== Mouse blood plasma metabolites after iron loading and graded total-body gamma irradiation (positive-ion LC-MS) ==

Mice were infused intravenously with saline or with iron dextran over two weeks to mimic the iron overload seen in chronically transfused patients. They were then left unirradiated or given 7 to 11 Gy of caesium-137 gamma rays, split into two fractions three hours apart, and plasma was collected four days later. Doses in this range ablate the bone marrow and injure the gut, the same kind of conditioning used before stem cell transplantation.

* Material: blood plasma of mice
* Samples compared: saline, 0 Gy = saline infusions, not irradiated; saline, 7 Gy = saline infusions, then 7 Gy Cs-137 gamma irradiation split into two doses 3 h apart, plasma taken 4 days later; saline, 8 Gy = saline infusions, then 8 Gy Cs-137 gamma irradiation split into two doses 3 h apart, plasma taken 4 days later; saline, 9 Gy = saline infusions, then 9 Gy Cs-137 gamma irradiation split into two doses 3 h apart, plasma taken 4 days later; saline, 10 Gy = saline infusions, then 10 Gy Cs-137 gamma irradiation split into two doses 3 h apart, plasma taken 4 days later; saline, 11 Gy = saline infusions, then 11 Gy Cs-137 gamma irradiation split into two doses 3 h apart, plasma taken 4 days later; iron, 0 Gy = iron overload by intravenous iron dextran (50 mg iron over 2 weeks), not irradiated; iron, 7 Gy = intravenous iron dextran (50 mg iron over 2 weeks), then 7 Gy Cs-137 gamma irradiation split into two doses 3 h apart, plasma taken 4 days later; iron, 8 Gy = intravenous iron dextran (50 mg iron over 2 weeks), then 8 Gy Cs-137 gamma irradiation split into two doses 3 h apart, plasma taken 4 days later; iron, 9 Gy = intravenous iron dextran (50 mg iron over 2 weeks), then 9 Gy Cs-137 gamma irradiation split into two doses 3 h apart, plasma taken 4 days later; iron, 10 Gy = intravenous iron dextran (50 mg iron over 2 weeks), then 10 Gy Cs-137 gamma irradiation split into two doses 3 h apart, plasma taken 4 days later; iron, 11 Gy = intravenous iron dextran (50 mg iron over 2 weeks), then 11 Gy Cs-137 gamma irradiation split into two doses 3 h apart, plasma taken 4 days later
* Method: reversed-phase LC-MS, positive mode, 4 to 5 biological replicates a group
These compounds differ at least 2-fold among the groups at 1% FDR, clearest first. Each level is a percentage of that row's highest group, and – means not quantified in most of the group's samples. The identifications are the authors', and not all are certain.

compound	saline, 0 Gy	saline, 7 Gy	saline, 8 Gy	saline, 9 Gy	saline, 10 Gy	saline, 11 Gy	iron, 0 Gy	iron, 7 Gy	iron, 8 Gy	iron, 9 Gy	iron, 10 Gy	iron, 11 Gy
Indole-3-acetaldehyde	94	100	42	55	44	25	39	28	18	29	34	12
Kynurenine	50	40	55	51	64	100	23	17	48	47	58	49
Acetylcholine	100	57	55	58	59	39	40	37	36	36	47	31
Threonine	94	67	59	100	93	81	49	60	46	42	45	57
Pyridoxal	100	46	15	56	28	18	69	22	41	29	27	31
trans-4-Hydroxyproline	76	67	78	100	94	86	59	69	31	27	53	39
CAR 5:1	100	59	49	48	64	48	45	31	23	38	33	21
2-Oxoarginine	100	48	58	65	46	37	54	32	20	38	44	32
IDP	100	46	35	76	75	41	74	34	34	46	48	34
Taurine	80	42	46	45	44	39	96	67	47	100	71	71
Anthranilic acid	100	60	47	73	72	44	76	76	38	44	51	23
CAR 8:0	72	51	39	29	46	32	52	40	90	100	78	63
N-Methylethanolamine phosphate	100	61	53	75	90	60	53	56	45	35	89	27
CAR 6:0	100	34	48	42	43	24	50	28	57	47	61	72
Serine	87	75	85	100	97	92	57	77	70	43	71	60
CAR 16:1	65	43	50	41	57	27	51	51	68	100	61	78
CAR 10:1	99	77	38	29	42	58	59	41	67	100	80	92
Tyrosine	100	72	80	72	78	69	47	50	63	57	68	31
CAR 18:1	53	35	48	43	49	46	70	45	63	70	75	100
Cystine	38	73	83	70	82	91	46	91	92	50	85	100
CAR 16:0	93	45	62	52	68	56	75	51	75	100	70	96
Cytosine	83	52	61	43	50	54	100	46	52	60	56	57

Acetylcholine, pyridoxal, tiglylcarnitine (CAR 5:1) and tyrosine are highest in unirradiated saline-infused mice and lower in most irradiated groups, with little sign of a graded dose response between 7 and 11 Gy. Medium- and long-chain acylcarnitines such as CAR 8:0, CAR 16:1 and CAR 18:1 instead tend to peak in irradiated iron-loaded mice. Indole-3-acetaldehyde, a tryptophan product made largely by gut microbes, is generally lower in the iron-loaded groups. By day four irradiated mice are acutely ill, so reduced food intake may contribute to these shifts.